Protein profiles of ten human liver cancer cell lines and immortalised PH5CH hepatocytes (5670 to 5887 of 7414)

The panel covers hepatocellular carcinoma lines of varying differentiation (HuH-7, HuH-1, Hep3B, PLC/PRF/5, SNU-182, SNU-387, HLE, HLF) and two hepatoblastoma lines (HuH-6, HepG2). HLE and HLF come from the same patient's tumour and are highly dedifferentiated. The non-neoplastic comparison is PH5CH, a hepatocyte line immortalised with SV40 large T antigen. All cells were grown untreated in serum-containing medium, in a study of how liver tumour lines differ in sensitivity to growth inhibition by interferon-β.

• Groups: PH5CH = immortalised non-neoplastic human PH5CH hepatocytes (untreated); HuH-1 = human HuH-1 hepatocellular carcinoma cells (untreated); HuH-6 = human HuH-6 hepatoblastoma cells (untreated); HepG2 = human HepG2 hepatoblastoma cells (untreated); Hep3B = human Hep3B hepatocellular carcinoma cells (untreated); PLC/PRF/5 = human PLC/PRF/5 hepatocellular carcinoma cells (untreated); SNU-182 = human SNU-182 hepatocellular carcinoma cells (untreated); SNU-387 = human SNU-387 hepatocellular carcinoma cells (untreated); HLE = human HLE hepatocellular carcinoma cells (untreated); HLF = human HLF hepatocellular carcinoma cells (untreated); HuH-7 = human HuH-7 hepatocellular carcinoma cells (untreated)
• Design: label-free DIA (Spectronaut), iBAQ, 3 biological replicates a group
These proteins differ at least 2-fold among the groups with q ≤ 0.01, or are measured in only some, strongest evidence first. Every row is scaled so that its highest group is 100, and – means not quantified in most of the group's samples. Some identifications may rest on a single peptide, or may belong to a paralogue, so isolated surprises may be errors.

symbol	protein id	description	PH5CH	HuH-1	HuH-6	HepG2	Hep3B	PLC/PRF/5	SNU-182	SNU-387	HLE	HLF	HuH-7
TUBB8	Q3ZCM7	Tubulin beta-8 chain	18	–	43	35	–	–	100	29	57	40	23
RUSC1	Q9BVN2	AP-4 complex accessory subunit RUSC1	34	100	26	38	38	53	22	26	52	59	24
CYCS	P99999	Cytochrome c	66	51	67	100	47	88	99	59	68	61	92
MRPS27	Q92552	Small ribosomal subunit protein mS27	45	55	53	100	39	47	49	33	48	53	38
BORCS5	Q969J3	BLOC-1-related complex subunit 5	91	28	64	28	69	100	28	73	78	73	61
DHX34	Q14147	Probable ATP-dependent RNA helicase DHX34	26	62	57	44	79	62	24	45	74	100	65
NDUFB8	O95169	NADH dehydrogenase [ubiquinone] 1 beta subcomplex subunit 8, mitochondrial	41	54	40	100	33	59	32	75	43	41	41
ABCF3	Q9NUQ8	ATP-binding cassette sub-family F member 3	73	74	58	55	69	100	41	66	41	44	78
COMMD7	Q86VX2	COMM domain-containing protein 7	60	59	87	67	26	52	86	43	100	84	9
SEC16B	Q96JE7	Protein transport protein Sec16B	65	93	38	31	56	21	78	100	42	31	46
RBBP6	Q7Z6E9	E3 ubiquitin-protein ligase RBBP6	97	59	51	63	100	54	33	51	84	77	70
DPCD	Q9BVM2	Protein DPCD	92	26	33	49	44	42	88	49	94	100	34
PPP4R1	Q8TF05	Serine/threonine-protein phosphatase 4 regulatory subunit 1	62	56	45	47	53	73	89	80	92	100	72
PTDSS1	P48651	Phosphatidylserine synthase 1	90	100	50	60	46	58	81	36	61	53	64
INTS11	Q5TA45	Integrator complex subunit 11	76	42	62	82	100	57	38	47	71	66	76
NPC1	O15118	NPC intracellular cholesterol transporter 1	38	43	100	90	42	97	30	60	56	85	76
PMF1	Q6P1K2	Polyamine-modulated factor 1	100	40	36	23	70	19	19	73	39	35	41
PCID2	Q5JVF3	PCI domain-containing protein 2	45	35	69	52	100	99	56	76	24	50	35
APLP1	P51693	Amyloid beta precursor like protein 1	–	–	–	–	–	–	100	–	6	–	–
REEP4	Q9H6H4	Receptor expression-enhancing protein 4	100	36	66	40	56	83	52	71	53	56	76
HINT3	Q9NQE9	Adenosine 5'-monophosphoramidase HINT3	46	60	61	88	28	92	40	100	50	43	70
ERCC3	P19447	General transcription and DNA repair factor IIH helicase/translocase subunit XPB	75	54	69	83	100	73	68	31	62	68	50
DGKK	Q5KSL6	Diacylglycerol kinase kappa	–	–	89	100	–	–	–	–	–	–	26
MFN2	O95140	Mitofusin-2	46	53	93	90	44	53	100	73	62	57	48
NR2F1	P10589	COUP transcription factor 1	100	20	29	55	45	54	43	28	27	48	66
PRKD1	Q15139	Serine/threonine-protein kinase D1	–	–	–	–	39	–	9	–	6	32	100
TNFAIP1	Q13829	BTB/POZ domain-containing adapter for CUL3-mediated RhoA degradation protein 2	100	34	–	–	78	51	9	58	58	48	84
EXOSC3	Q9NQT5	Exosome complex component RRP40	66	100	68	92	93	51	65	37	86	70	86
DVL2	O14641	Segment polarity protein dishevelled homolog DVL-2	76	33	57	42	83	33	37	57	74	100	32
ADAM19	Q9H013	Disintegrin and metalloproteinase domain-containing protein 19	6	–	–	–	–	–	100	–	–	28	–
MLF2	Q15773	Myeloid leukemia factor 2	93	95	100	46	49	74	44	35	83	71	86
NSDHL	Q15738	Sterol-4-alpha-carboxylate 3-dehydrogenase, decarboxylating	68	100	69	47	66	57	48	63	45	43	57
POLD4	Q9HCU8	DNA polymerase delta subunit 4	–	19	–	–	29	33	21	100	42	40	36
BPTF	Q12830	Nucleosome-remodeling factor subunit BPTF	69	82	61	100	93	93	66	32	86	98	70
USP4	Q13107	Ubiquitin carboxyl-terminal hydrolase 4	37	100	68	77	39	64	68	38	60	47	62
SEC24B	O95487	Protein transport protein Sec24B	59	73	53	83	54	96	100	55	43	37	56
VDAC1	P21796	Non-selective voltage-gated ion channel VDAC1	45	100	41	84	41	65	80	76	86	59	51
EXOSC4	Q9NPD3	Exosome complex component RRP41	92	100	68	85	80	49	73	39	88	67	83
FOXC1	Q12948	Forkhead box protein C1	–	–	–	–	–	12	100	–	–	–	–
SPATA31H1	Q68DN1	Spermatogenesis-associated protein 31H1	27	26	100	–	37	10	54	–	38	10	26
EIF3J	O75822	Eukaryotic translation initiation factor 3 subunit J	67	100	40	47	71	84	58	49	46	48	51
ATOX1	O00244	Copper transport protein ATOX1	38	94	59	49	33	48	92	100	69	83	47
RUNDC1	Q96C34	RUN domain-containing protein 1	57	27	–	31	64	100	38	20	48	52	–
SCYL2	Q6P3W7	SCY1-like protein 2	37	44	50	37	54	75	53	46	38	45	100
FAM133B	Q5BKY9	Protein FAM133B	50	35	61	100	39	38	21	29	49	25	38
FARSA	Q9Y285	Phenylalanine--tRNA ligase alpha subunit	47	100	79	77	49	80	69	78	73	77	66
SNX16	P57768	Sorting nexin-16	95	–	10	–	47	33	–	38	100	93	27
KLHL12	Q53G59	Kelch-like protein 12	63	36	65	25	44	35	60	40	100	96	45
MTERF3	Q96E29	Transcription termination factor 3, mitochondrial	87	83	75	100	54	81	54	20	54	47	41
EIF3D	O15371	Eukaryotic translation initiation factor 3 subunit D	60	100	77	61	59	70	56	45	74	75	59
UCHL5	Q9Y5K5	Ubiquitin carboxyl-terminal hydrolase isozyme L5	67	52	82	55	72	100	77	65	49	64	43
CD46	P15529	Membrane cofactor protein	19	92	37	76	55	100	34	54	21	47	88
LCMT1	Q9UIC8	Leucine carboxyl methyltransferase 1	62	66	73	100	57	95	88	61	84	72	41
PIK3C3	Q8NEB9	Phosphatidylinositol 3-kinase catalytic subunit type 3	82	43	51	81	73	76	82	100	61	58	65
SEC61G	P60059	Protein transport protein Sec61 subunit gamma	36	42	91	70	51	78	30	34	22	25	100
MEX3A	A1L020	RNA-binding protein MEX3A	35	–	–	–	100	–	33	–	–	–	88
ATP5F1B	P06576	ATP synthase F(1) complex subunit beta, mitochondrial	42	72	55	89	56	100	60	52	61	49	73
GTSE1	Q9NYZ3	G2 and S phase-expressed protein 1	65	49	100	25	44	14	25	29	67	50	51
NDUFAF5	Q5TEU4	Arginine-hydroxylase NDUFAF5, mitochondrial	36	48	54	100	47	34	42	46	43	30	46
PAFAH1B1	P43034	Platelet-activating factor acetylhydrolase IB subunit beta	89	100	57	39	81	63	55	100	72	100	57
WDR11	Q9BZH6	WD repeat-containing protein 11	46	87	49	52	49	76	100	56	50	43	46
COQ9	O75208	Ubiquinone biosynthesis protein COQ9, mitochondrial	35	69	18	71	38	32	78	20	100	42	18
ARHGAP45	Q92619	Rho GTPase-activating protein 45	70	–	–	84	100	–	14	–	–	–	44
MAT2A	P31153	S-adenosylmethionine synthase isoform type-2	82	45	50	44	48	80	79	68	100	78	70
KRR1	Q13601	KRR1 small subunit processome component homolog	60	100	84	92	80	82	61	45	80	77	60
RRAGB	Q5VZM2	Ras-related GTP-binding protein B	53	48	90	55	52	82	82	82	89	100	39
HGS	O14964	Hepatocyte growth factor-regulated tyrosine kinase substrate	44	41	45	51	47	47	39	100	75	57	44
GOT2	P00505	Aspartate aminotransferase, mitochondrial	54	100	43	91	50	64	69	52	65	49	64
SELENOI	Q9C0D9	Ethanolaminephosphotransferase 1	34	92	93	89	70	100	60	39	44	40	90
ZNF598	Q86UK7	E3 ubiquitin-protein ligase ZNF598	97	100	46	57	48	85	77	74	88	99	59
H2AC20	Q16777	Histone H2A type 2-C	70	33	26	17	49	13	33	100	72	20	51
C9orf78	Q9NZ63	Splicing factor C9orf78	67	92	92	60	71	53	64	32	68	60	100
RETREG3	Q86VR2	Reticulophagy regulator 3	42	51	54	86	52	56	87	100	49	59	59
HNRNPA1	P09651	Heterogeneous nuclear ribonucleoprotein A1	56	100	83	88	65	90	70	34	73	82	94
TMLHE	Q9NVH6	Trimethyllysine dioxygenase, mitochondrial	35	84	82	100	30	56	80	78	42	46	22
UBAC1	Q9BSL1	Ubiquitin-associated domain-containing protein 1	67	32	100	16	49	27	39	79	62	27	69
SS18	Q15532	Protein SSXT	100	11	14	11	30	–	33	20	76	46	34
JUNB	P17275	Transcription factor JunB	89	48	48	13	97	71	100	91	33	59	49
DHX8	Q14562	ATP-dependent RNA helicase DHX8	81	52	55	68	100	73	60	45	69	73	70
TAB1	Q15750	TGF-beta-activated kinase 1 and MAP3K7-binding protein 1	53	45	100	53	77	52	45	69	70	88	93
NUDT18	Q6ZVK8	8-oxo-dGDP phosphatase NUDT18	22	–	100	23	29	99	25	86	39	34	39
TTC39A	Q5SRH9	Tetratricopeptide repeat protein 39A	–	–	100	–	9	–	–	–	–	–	–
ZNF479	Q96JC4	Zinc finger protein 479	26	–	10	–	7	–	51	100	72	–	50
RIPOR2	Q9Y4F9	Rho family-interacting cell polarization regulator 2	8	8	100	7	–	8	23	17	21	–	–
EEF1D	P29692	Elongation factor 1-delta	100	93	75	38	87	35	60	83	74	45	80
NOL7	Q9UMY1	U3 small nucleolar RNA-associated protein NOL7	69	66	67	100	65	62	47	40	83	75	46
MRPL15	Q9P015	Large ribosomal subunit protein uL15m	63	86	71	100	53	63	59	41	83	62	53
SCFD2	Q8WU76	Sec1 family domain-containing protein 2	28	80	32	81	34	61	100	46	60	59	45
ZFAND1	Q8TCF1	AN1-type zinc finger protein 1	61	30	73	43	35	32	80	65	100	60	46
CCDC47	Q96A33	PAT complex subunit CCDC47	44	68	48	76	52	100	44	67	60	60	75
RAB11A	P62491	Ras-related protein Rab-11A	60	49	51	36	59	100	61	80	60	46	86
TMEM259	Q4ZIN3	Membralin	67	69	28	89	74	85	42	76	41	42	100
POLR2F	P61218	DNA-directed RNA polymerases I, II, and III subunit RPABC2	100	35	37	37	83	22	40	55	75	41	78
JTB	O76095	Protein JTB	29	100	59	50	70	100	32	39	21	15	45
MED19	A0JLT2	Mediator of RNA polymerase II transcription subunit 19	84	47	59	36	44	24	28	15	25	18	100
SOD1	P00441	Superoxide dismutase [Cu-Zn]	64	88	61	83	32	100	70	60	71	68	47
TXNDC9	O14530	Thioredoxin domain-containing protein 9	94	29	65	48	100	46	69	69	75	71	47
TMEM168	Q9H0V1	Transmembrane protein 168	13	58	28	34	28	75	–	100	22	20	80
SSRP1	Q08945	FACT complex subunit SSRP1	76	76	53	86	97	46	61	41	69	100	53
B3GALT6	Q96L58	Beta-1,3-galactosyltransferase 6	36	37	100	51	84	76	64	29	22	56	68
SET	Q01105	Protein SET	82	72	100	56	86	59	66	47	51	51	85
LIN7A	O14910	Protein lin-7 homolog A	77	100	60	44	94	34	94	93	56	43	100
POTEF	A5A3E0	POTE ankyrin domain family member F	25	23	22	16	24	23	100	25	31	26	10
CDR2	Q01850	Cerebellar degeneration-related protein 2	30	17	24	73	36	24	22	30	76	100	33
EZH2	Q15910	Histone-lysine N-methyltransferase EZH2	63	70	85	49	71	59	38	30	74	100	66
EDEM3	Q9BZQ6	ER degradation-enhancing alpha-mannosidase-like protein 3	44	35	33	62	100	96	72	49	25	52	70
TOR1B	O14657	Torsin-1B	100	69	59	77	60	99	49	32	49	77	66
NUDT9	Q9BW91	ADP-ribose pyrophosphatase, mitochondrial	100	71	38	73	92	95	74	50	71	66	65
FEZF2	Q8TBJ5	Fez family zinc finger protein 2	25	–	–	97	63	–	40	38	17	15	100
METTL21A	Q8WXB1	Protein N-lysine methyltransferase METTL21A	21	60	39	69	68	62	44	–	54	100	42
ADSL	P30566	Adenylosuccinate lyase	36	70	62	64	58	68	36	39	64	100	53
CCDC134	Q9H6E4	Coiled-coil domain-containing protein 134	58	32	79	54	100	37	22	28	46	36	68
AGAP1	Q9UPQ3	Arf-GAP with GTPase, ANK repeat and PH domain-containing protein 1	38	15	68	100	36	40	73	76	97	94	20
JADE2	Q9NQC1	E3 ubiquitin-protein ligase Jade-2	66	39	–	17	27	36	100	55	77	63	29
TBL3	Q12788	Transducin beta-like protein 3	53	60	41	83	52	69	60	57	100	95	38
LZTFL1	Q9NQ48	Leucine zipper transcription factor-like protein 1	77	38	72	47	27	40	90	93	100	47	78
TXNDC17	Q9BRA2	Thioredoxin domain-containing protein 17	55	100	54	45	69	66	46	66	55	67	61
LETMD1	Q6P1Q0	LETM1 domain-containing protein 1	49	65	56	87	58	92	60	77	85	100	33
NUDCD1	Q96RS6	NudC domain-containing protein 1	56	60	18	100	16	18	25	6	18	23	11
LGALS8	O00214	Galectin-8	26	86	88	92	52	100	20	25	23	41	48
SREBF2	Q12772	Sterol regulatory element-binding protein 2	27	46	90	67	62	39	34	35	30	22	100
ATP6V0A2	Q9Y487	V-type proton ATPase 116 kDa subunit a 2	41	47	38	40	56	100	44	21	35	44	66
NCKIPSD	Q9NZQ3	NCK-interacting protein with SH3 domain	42	100	100	73	63	34	31	33	36	54	70
RBM6	P78332	RNA-binding protein 6	60	72	95	81	99	100	78	43	91	82	85
KLF3	P57682	Krueppel-like factor 3	39	36	63	87	100	62	37	35	31	19	50
TMEM47	Q9BQJ4	Transmembrane protein 47	–	24	–	–	–	–	13	100	14	–	–
NEK6	Q9HC98	Serine/threonine-protein kinase Nek6	34	77	100	36	47	–	66	28	35	39	34
SBF1	O95248	Myotubularin-related protein 5	39	25	29	61	55	44	27	88	64	46	100
PFDN4	Q9NQP4	Prefoldin subunit 4	50	48	31	25	41	21	52	78	100	60	54
PUF60	Q9UHX1	Poly(U)-binding-splicing factor PUF60	100	64	59	62	80	51	61	46	57	56	76
STARD7	Q9NQZ5	StAR-related lipid transfer protein 7, mitochondrial	92	79	70	87	89	68	67	55	46	35	100
RBM3	P98179	RNA-binding protein 3	63	93	53	52	18	69	67	36	66	80	100
LRRC7	Q96NW7	Leucine-rich repeat-containing protein 7	–	50	–	–	9	13	11	7	87	100	14
TFAP2A	P05549	Transcription factor AP-2-alpha	100	–	–	–	–	13	16	–	21	18	–
CAMSAP1	Q5T5Y3	Calmodulin-regulated spectrin-associated protein 1	96	61	94	32	45	40	100	22	95	97	53
MRPS14	O60783	Small ribosomal subunit protein uS14m	74	54	71	100	32	67	83	75	63	47	51
TXNL4B	Q9NX01	Thioredoxin-like protein 4B	68	100	62	67	29	18	38	–	56	57	65
PPP1R16A	Q96I34	Protein phosphatase 1 regulatory subunit 16A	47	14	15	15	13	15	100	–	31	33	–
IPPK	Q9H8X2	Inositol-pentakisphosphate 2-kinase	63	67	100	17	61	–	–	59	30	–	–
FDX2	Q6P4F2	Ferredoxin-2, mitochondrial	100	14	28	21	53	25	43	56	76	21	55
LSM12	Q3MHD2	Protein LSM12	60	50	72	84	64	94	46	38	100	96	63
JARID2	Q92833	Protein Jumonji	21	15	65	60	100	31	96	24	–	–	–
DKC1	O60832	H/ACA ribonucleoprotein complex subunit DKC1	54	100	72	96	87	61	39	55	77	59	73
KIRREL3-AS3	Q8N7Y1	Putative uncharacterized protein KIRREL3-AS3	16	33	30	65	–	33	23	100	–	28	40
CHD4	Q14839	Chromodomain-helicase-DNA-binding protein 4	100	65	69	73	93	43	75	48	53	68	87
SLC6A6	P31641	Sodium- and chloride-dependent taurine transporter	51	100	77	22	45	17	22	44	25	58	42
PPAN	Q9NQ55	Suppressor of SWI4 1 homolog	98	100	63	87	65	89	62	39	89	91	71
TOMM70	O94826	Mitochondrial import receptor subunit TOM70	50	100	67	83	75	64	59	79	52	38	95
NUDT15	Q9NV35	Nucleotide triphosphate diphosphatase NUDT15	47	78	57	46	14	100	33	13	32	51	58
RANBP17	Q9H2T7	Ran-binding protein 17	–	–	13	17	12	30	100	16	26	10	13
MIIP	Q5JXC2	Migration and invasion-inhibitory protein	39	52	100	39	25	32	60	–	39	19	48
CDK19	Q9BWU1	Cyclin-dependent kinase 19	53	–	–	25	37	41	37	100	38	38	44
YAP1	P46937	Transcriptional coactivator YAP1	50	20	49	30	44	25	51	89	100	51	42
CHD1L	Q86WJ1	Chromodomain-helicase-DNA-binding protein 1-like	35	86	100	92	81	76	46	40	52	77	64
TMEM131	Q92545	Transmembrane protein 131	52	31	82	100	53	90	37	52	40	51	82
LOXL4	Q96JB6	Lysyl oxidase homolog 4	–	–	–	14	100	72	27	–	–	–	29
MRPL52	Q86TS9	Large ribosomal subunit protein mL52	24	83	69	100	26	68	38	–	17	43	37
RPLP2	P05387	Large ribosomal subunit protein P2	100	53	39	35	55	20	52	95	78	46	64
CNOT7	Q9UIV1	CCR4-NOT transcription complex subunit 7	76	83	38	86	83	90	41	33	78	89	100
CC2D2A	Q9P2K1	Coiled-coil and C2 domain-containing protein 2A	65	15	29	20	9	–	26	–	58	100	39
TRPT1	Q86TN4	tRNA 2'-phosphotransferase 1	63	36	41	33	100	77	66	46	71	76	37
OGFOD3	Q6PK18	2-oxoglutarate and iron-dependent oxygenase domain-containing protein 3	23	43	70	100	15	54	50	73	91	78	43
NOC4L	Q9BVI4	Nucleolar complex protein 4 homolog	52	91	80	100	67	83	69	26	44	97	38
GPS2	Q13227	G protein pathway suppressor 2	68	59	60	36	75	23	53	100	–	58	69
ZFAND2B	Q8WV99	AN1-type zinc finger protein 2B	48	65	93	83	48	84	19	79	37	100	62
NFX1	Q12986	Transcriptional repressor NF-X1	16	100	42	24	27	65	29	41	35	21	55
DAG1	Q14118	Dystroglycan 1	100	28	42	30	64	14	30	78	33	15	65
USP11	P51784	Ubiquitin carboxyl-terminal hydrolase 11	52	76	49	97	46	55	83	70	35	45	100
DERPC	P0CG12	Decreased expression in renal and prostate cancer protein	41	51	53	40	60	48	100	28	74	94	81
SRSF5	Q13243	Serine/arginine-rich splicing factor 5	95	77	77	81	81	58	66	45	57	67	100
TPR	P12270	Nucleoprotein TPR	93	49	66	81	100	60	78	81	59	55	62
GORAB	Q5T7V8	RAB6-interacting golgin	73	100	44	31	100	98	13	80	17	47	90
PARP9	Q8IXQ6	Protein mono-ADP-ribosyltransferase PARP9	27	34	84	48	29	47	9	100	19	22	50
BLOC1S3	Q6QNY0	Biogenesis of lysosome-related organelles complex 1 subunit 3	84	64	23	37	99	73	62	100	90	49	48
GSPT1	P15170	Eukaryotic peptide chain release factor GTP-binding subunit ERF3A	72	71	81	85	100	68	54	42	46	62	72
APPL1	Q9UKG1	DCC-interacting protein 13-alpha	37	76	84	55	34	75	73	92	100	57	68
MCM8	Q9UJA3	DNA helicase MCM8	96	49	78	45	48	–	–	–	73	100	27
TSSC4	Q9Y5U2	U5 small nuclear ribonucleoprotein TSSC4	85	83	81	76	100	29	54	83	86	66	56
NDUFB4	O95168	NADH dehydrogenase [ubiquinone] 1 beta subcomplex subunit 4	43	61	46	100	60	46	61	72	48	39	57
ARL15	Q9NXU5	ADP-ribosylation factor-like protein 15	22	46	38	9	25	32	59	39	21	21	100
ELP5	Q8TE02	Elongator complex protein 5	100	85	37	51	36	51	45	88	81	89	95
MRPS2	Q9Y399	Small ribosomal subunit protein uS2m	84	70	85	100	48	57	59	58	48	55	51
LCT	P09848	Lactase/phlorizin hydrolase	45	–	69	96	72	–	–	56	22	24	100
HCFC2	Q9Y5Z7	Host cell factor 2	74	64	29	35	54	45	39	79	100	81	67
NOS1AP	O75052	Carboxyl-terminal PDZ ligand of neuronal nitric oxide synthase protein	–	–	21	23	13	16	–	100	–	–	–
VPS52	Q8N1B4	Vacuolar protein sorting-associated protein 52 homolog	57	92	42	70	100	92	63	72	53	56	65
COPS8	Q99627	COP9 signalosome complex subunit 8	91	47	47	53	66	43	100	90	87	74	65
NARF	Q9UHQ1	Nuclear prelamin A recognition factor	41	100	54	50	84	52	24	38	75	53	83
EP400	Q96L91	E1A-binding protein p400	89	100	79	70	78	44	38	56	49	62	84
KPTN	Q9Y664	KICSTOR complex protein kaptin	36	82	36	20	99	100	42	23	56	54	47
GCC2	Q8IWJ2	GRIP and coiled-coil domain-containing protein 2	55	73	59	65	68	100	68	73	38	39	82
DNAJA3	Q96EY1	DnaJ homolog subfamily A member 3, mitochondrial	75	94	81	100	53	85	63	47	90	72	73
KBTBD7	Q8WVZ9	Kelch repeat and BTB domain-containing protein 7	25	28	–	34	20	25	–	–	–	38	100
ZKSCAN8	Q15776	Zinc finger protein with KRAB and SCAN domains 8	64	30	14	100	82	29	64	57	51	20	43
HSPBAP1	Q96EW2	HSPB1-associated protein 1	22	9	100	26	25	–	14	23	25	27	16
EIF1	P41567	Eukaryotic translation initiation factor 1	29	79	59	55	32	100	40	38	42	55	44
HABP2	Q14520	Factor VII-activating protease	23	40	24	28	32	100	38	51	37	34	20
ACP6	Q9NPH0	Lysophosphatidic acid phosphatase type 6	–	43	65	100	29	32	73	–	20	11	18
MED10	Q9BTT4	Mediator of RNA polymerase II transcription subunit 10	100	41	31	19	43	14	61	83	75	54	55
RNF113A	O15541	E3 ubiquitin-protein ligase RNF113A	35	77	40	74	47	54	100	46	41	55	36
DGKE	P52429	Diacylglycerol kinase epsilon	60	–	–	21	–	51	47	100	–	–	–
BCAP31	P51572	B-cell receptor-associated protein 31	48	57	34	26	27	57	42	100	39	26	27
PWP2	Q15269	Periodic tryptophan protein 2 homolog	71	55	47	99	54	76	66	38	94	100	46
ANXA8L1	Q5VT79	Annexin A8-like protein 1	93	–	–	–	–	–	100	31	–	–	–
CTDSPL2	Q05D32	CTD small phosphatase-like protein 2	99	100	28	41	64	61	49	54	39	31	39
LARP4B	Q92615	La-related protein 4B	85	100	82	47	64	98	51	94	81	83	54
PKMYT1	Q99640	Membrane-associated tyrosine- and threonine-specific cdc2-inhibitory kinase	88	81	27	9	38	40	24	68	100	98	10
MTMR2	Q13614	Phosphatidylinositol-3,5-bisphosphate 3-phosphatase MTMR2	82	91	78	79	37	42	100	61	74	72	39
SYTL5	Q8TDW5	Synaptotagmin-like protein 5	–	–	–	–	–	–	100	14	–	–	26
VPS4A	Q9UN37	Vacuolar protein sorting-associated protein 4A	70	61	49	80	52	54	81	100	68	84	83
TCF25	Q9BQ70	Ribosome quality control complex subunit TCF25	100	94	48	53	65	34	62	85	45	60	96
COX6A1	P12074	Cytochrome c oxidase subunit 6A1, mitochondrial	–	58	52	100	8	100	19	–	–	–	–
KDM1A	O60341	Lysine-specific histone demethylase 1A	74	86	97	100	79	63	81	42	76	76	95
RFLNB	Q8N5W9	Refilin-B	100	–	–	17	–	–	81	–	22	58	–
COA3	Q9Y2R0	Cytochrome c oxidase assembly factor 3 homolog, mitochondrial	35	100	43	64	53	73	41	24	61	36	44
CCND3	P30281	G1/S-specific cyclin-D3	68	–	–	–	–	–	100	–	55	26	–
IDE	P14735	Insulin-degrading enzyme	64	100	98	62	59	90	64	41	44	62	85
UBTD1	Q9HAC8	Ubiquitin domain-containing protein 1	100	22	22	23	26	23	52	74	75	34	29